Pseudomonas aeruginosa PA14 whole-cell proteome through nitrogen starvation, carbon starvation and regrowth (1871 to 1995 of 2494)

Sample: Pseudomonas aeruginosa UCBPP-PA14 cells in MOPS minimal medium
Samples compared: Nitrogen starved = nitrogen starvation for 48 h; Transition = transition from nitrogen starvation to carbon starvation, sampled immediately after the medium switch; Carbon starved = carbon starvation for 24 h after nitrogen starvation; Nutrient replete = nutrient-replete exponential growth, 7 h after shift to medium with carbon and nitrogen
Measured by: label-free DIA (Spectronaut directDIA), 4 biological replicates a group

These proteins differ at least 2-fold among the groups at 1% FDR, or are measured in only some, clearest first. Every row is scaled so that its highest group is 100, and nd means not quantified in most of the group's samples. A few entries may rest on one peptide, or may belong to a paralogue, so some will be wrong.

| gene | protein name | Nitrogen starved | Transition | Carbon starved | Nutrient replete |
| --- | --- | --- | --- | --- | --- |
| msrA | Peptide methionine sulfoxide reductase MsrA | 98 | 96 | 100 | 46 |
| PA14_51830 | Probable dna-binding stress protein | 100 | 58 | 67 | 27 |
| PA14_71580 | DUF3299 domain-containing protein | 96 | 100 | 82 | 42 |
| PA14_01410 | Putative transcriptional regulator | 86 | 91 | 100 | 33 |
| PA14_09750 | Putative oxidoreductase | nd | 17 | nd | 100 |
| PA14_33220 | HlyD_D23 domain-containing protein | 87 | 100 | 87 | 35 |
| PA14_40700 | tRNA_edit domain-containing protein | 13 | 18 | 20 | 100 |
| PA14_67440 | Putative chlorohydrolase | 100 | 81 | 85 | 34 |
| PA14_04380 | Putative hydrolase | 50 | 42 | 46 | 100 |
| PA14_50820 | Probable esterase | 43 | 51 | 58 | 100 |
| slyD | Peptidyl-prolyl cis-trans isomerase | 22 | 48 | 36 | 100 |
| PA14_00420 | Putative histidine phosphotransfer domain | 18 | 22 | 12 | 100 |
| nusA | Transcription termination/antitermination protein NusA | 44 | 47 | 50 | 100 |
| cbiD | Cobalt-precorrin-5B C(1)-methyltransferase | 43 | 46 | 35 | 100 |
| ispE | 4-diphosphocytidyl-2-C-methyl-D-erythritol kinase | 42 | 44 | 42 | 100 |
| PA14_46300 | Putative O-methyltransferase | 100 | 84 | 95 | 47 |
| PA14_47340 | Putative Histidine triad (HIT) family protein | 33 | 57 | 79 | 100 |
| PA14_01430 | Putative short chain dehydrogenase | 35 | 39 | 41 | 100 |
| PA14_31580 | Putative acyl-CoA dehydrogenase | 75 | 98 | 100 | 43 |
| gyrA | DNA gyrase subunit A | 49 | 48 | 49 | 100 |
| PA14_41010 | Putative amino acid permease | 81 | 87 | 100 | 38 |
| PA14_24610 | Putative hydrolase | 96 | 93 | 100 | 49 |
| rhs | DUF6531 domain-containing protein | 76 | 38 | 21 | 100 |
| PA14_51490 | Nudix hydrolase domain-containing protein | 100 | 79 | 95 | 33 |
| PA14_02140 | ATP-binding protein | 28 | 28 | 25 | 100 |
| PA14_14210 | DUF1963 domain-containing protein | 31 | 22 | 30 | 100 |
| PA14_59000 | Uncharacterized protein | nd | 17 | nd | 100 |
| phaC | Uncharacterized protein | 65 | 68 | 100 | 22 |
| pcaK | Putative MFS transporter | 100 | 87 | 44 | 24 |
| PA14_70360 | DUF4124 domain-containing protein | 53 | 54 | 39 | 100 |
| bioD | ATP-dependent dethiobiotin synthetase BioD | 41 | 59 | 74 | 100 |
| pqsC | PqsC | 33 | 39 | 49 | 100 |
| PA14_53270 | MAPEG family protein | 75 | 76 | 100 | 33 |
| PA14_35050 | Putative protease | 100 | 47 | 35 | 10 |
| PA14_53920 | Probable transcriptional regulator | 50 | 53 | 37 | 100 |
| PA14_06480 | Putative hydrolase | 97 | 90 | 100 | 37 |
| PA14_64170 | Znf/thioredoxin_put domain-containing protein | 48 | 54 | 51 | 100 |
| rluD | Pseudouridine synthase | 46 | 45 | 45 | 100 |
| PA14_00510 | Putative hemagglutinin | 15 | 17 | 20 | 100 |
| PA14_65670 | Putative esterase | 31 | 36 | 43 | 100 |
| tuf1 | Elongation factor Tu | 54 | 50 | 52 | 100 |
| lysR | Putative transcriptional regulator | 96 | 89 | 100 | 41 |
| PA14_04040 | DUF2059 domain-containing protein | 100 | 95 | 92 | 40 |
| cheW | Putative purine-binding chemotaxis protein CheW | 84 | 91 | 100 | 38 |
| mnmA | tRNA-specific 2-thiouridylase MnmA | 48 | 49 | 51 | 100 |
| PA14_53630 | TM2 domain-containing protein | nd | 14 | nd | 100 |
| PA14_66000 | Putative oxidoreductase | 75 | 66 | 47 | 100 |
| PA14_21980 | Putative ribosomal-protein-serine acetyltransferase | nd | 15 | nd | 100 |
| gbt | Glycine betaine transmethylase | 44 | 42 | 44 | 100 |
| PA14_71670 | Putative membrane protein | 28 | 34 | 36 | 100 |
| PA14_15560 | Uncharacterized protein | 17 | 48 | 85 | 100 |
| PA14_43240 | Flavin_Reduct domain-containing protein | 80 | 77 | 41 | 100 |
| PA14_37100 | Putative dehydrogenase | 100 | 95 | 70 | 21 |
| sufE | Putative Fe-S center assembly protein | 100 | 77 | 86 | 32 |
| eutB | Ethanolamine ammonia-lyase large subunit, EutB | 71 | 97 | 100 | 42 |
| PA14_66800 | GBBH-like_N domain-containing protein | 39 | 39 | 42 | 100 |
| mraZ | Transcriptional regulator MraZ | 95 | 89 | 100 | 41 |
| aspA | Aspartate ammonia-lyase | 100 | 84 | 87 | 41 |
| PA14_24590 | Uncharacterized protein | 51 | 49 | 23 | 100 |
| PA14_44480 | Uncharacterized protein | 41 | 39 | 10 | 100 |
| PA14_47080 | Putative transcriptional regulator | 100 | 77 | 86 | 34 |
| PA14_52060 | Dehydrogenase | 86 | 100 | 85 | 43 |
| PA14_12440 | Possible transcriptional regulator acrR family | 21 | 100 | 47 | 13 |
| PA14_27310 | Winged helix-turn-helix domain-containing protein | 45 | 44 | 43 | 100 |
| dksA | RNA polymerase-binding transcription factor DksA | 42 | 50 | 47 | 100 |
| fdhA | Glutathione-independent formaldehyde dehydrogenase | 99 | 100 | 35 | 46 |
| PA14_06580 | Pyrroloquinoline quinone biosynthesis protein PqqE | 42 | 100 | 33 | 28 |
| PA14_67790 | Putative membrane-bound metallopeptidase | 62 | 65 | 45 | 100 |
| gpI | Putative phage tail protein | 13 | nd | nd | 100 |
| PA14_65940 | Putative NADH:flavin oxidoreductase | 37 | 32 | 22 | 100 |
| PA14_63890 | Putative short-chain dehydrogenase | 36 | 36 | 28 | 100 |
| mexH | RND efflux membrane fusion protein | 100 | 65 | 42 | 27 |
| PA14_02720 | Putative binding protein component of ABC transporter | 93 | 92 | 100 | 31 |
| PA14_66090 | Putative toluene tolerance protein | 53 | 48 | 52 | 100 |
| PA14_39860 | Putative dienelactone hydrolase | 22 | 39 | 19 | 100 |
| PA14_25100 | DUF1653 domain-containing protein | 69 | 80 | 100 | 29 |
| PA14_26600 | Putative sigma-70 factor, ECF subfamily | 87 | 100 | 92 | 39 |
| PA14_34840 | Putative non-ribosomal peptide synthetase | 78 | 76 | 28 | 100 |
| PA14_36100 | Putative pyridoxal phosphate biosynthesis protein | 35 | 63 | 70 | 100 |
| hemN | Coproporphyrinogen-III oxidase | 100 | 56 | 26 | 39 |
| PA14_53110 | Probable oxidoreductase | 96 | 89 | 100 | 46 |
| PA14_48770 | Putative transcriptional regulator | 96 | 77 | 100 | 39 |
| PA14_68390 | Putative hydrolase | 41 | 49 | 50 | 100 |
| sdhA | Succinate dehydrogenase flavoprotein subunit | 49 | 49 | 52 | 100 |
| PA14_72920 | SMI1_KNR4 domain-containing protein | 81 | 100 | 82 | 33 |
| PA14_23670 | Bleomycin resistance protein | 85 | 82 | 100 | 47 |
| PA14_06260 | Putative transcriptional regulator, LysR family | 59 | 65 | 30 | 100 |
| aprE | Membrane fusion protein (MFP) family protein | 26 | 18 | nd | 100 |
| wspR | Probable two-component response regulator | 68 | 83 | 100 | 38 |
| PA14_61300 | Putative methyl-accepting chemotaxis protein (MCP) | 93 | 91 | 100 | 44 |
| maf | dTTP/UTP pyrophosphatase | 20 | 25 | 35 | 100 |
| rpmJ1 | Large ribosomal subunit protein bL36A | 26 | 17 | 20 | 100 |
| PA14_48750 | Putative redox protein | 82 | 84 | 100 | 41 |
| grpE | Protein GrpE | 34 | 33 | 40 | 100 |
| PA14_27230 | Putative transcriptional regulator, MarR family | 100 | 72 | 56 | 25 |
| tam | Trans-aconitate 2-methyltransferase | 100 | 15 | 14 | 38 |
| parE | DNA topoisomerase 4 subunit B | 44 | 42 | 43 | 100 |
| PA14_04100 | DUF4399 domain-containing protein | 58 | 77 | 100 | 30 |
| PA14_44320 | Putative hydrolase | 89 | 85 | 100 | 48 |
| dctQ | Probable C4-dicarboxylate transporter | 28 | 40 | 46 | 100 |
| fruR | Catabolite repressor/activator | 89 | 85 | 100 | 49 |
| PA14_60930 | YbdD/YjiX family protein | 27 | 100 | 28 | 94 |
| argC | N-acetyl-gamma-glutamyl-phosphate reductase | 57 | 44 | 43 | 100 |
| nadD | Probable nicotinate-nucleotide adenylyltransferase | 32 | 37 | 37 | 100 |
| asd | Aspartate-semialdehyde dehydrogenase | 50 | 55 | 59 | 100 |
| PA14_02300 | Putative short-chain dehydrogenase | 38 | 39 | 40 | 100 |
| pctB | Chemotactic transducer PctB | 100 | 85 | 96 | 43 |
| PA14_51020 | DUF2384 domain-containing protein | 68 | 93 | 100 | 29 |
| PA14_07310 | Putative hydrolase | 41 | 45 | 48 | 100 |
| ygjP | Putative metal-dependent hydrolase | 26 | 31 | nd | 100 |
| holA | DNA polymerase III subunit delta | 34 | 31 | 30 | 100 |
| mucC | Positive regulator for alginate biosynthesis MucC | 18 | 26 | nd | 100 |
| aruF | Arginine/ornithine succinyltransferase AI subunit | 100 | 82 | 88 | 42 |
| PA14_17410 | S-formylglutathione hydrolase | 92 | 100 | 87 | 36 |
| PA14_68230 | Histidine kinase | 100 | 86 | 85 | 48 |
| obg | GTPase Obg | 46 | 50 | 45 | 100 |
| PA14_01770 | Putative nucleoside-binding outer membrane protein | 70 | 84 | 100 | 28 |
| PA14_28500 | Acetyl-CoA carboxylase alpha subunit | 100 | 45 | 21 | nd |
| ilvC | Ketol-acid reductoisomerase (NADP(+)) | 36 | 35 | 36 | 100 |
| kynA | Tryptophan 2,3-dioxygenase | 93 | 82 | 100 | 45 |
| mltG | Endolytic murein transglycosylase | 45 | 58 | 62 | 100 |
| PA14_49290 | TerC family protein | 29 | 36 | 37 | 100 |
| PA14_68810 | Putative adenylate cyclase | 99 | 88 | 100 | 50 |
| rbsK | Ribokinase | 100 | 86 | 90 | 44 |
| PA14_29710 | PepSY domain-containing protein | 58 | 100 | 96 | 27 |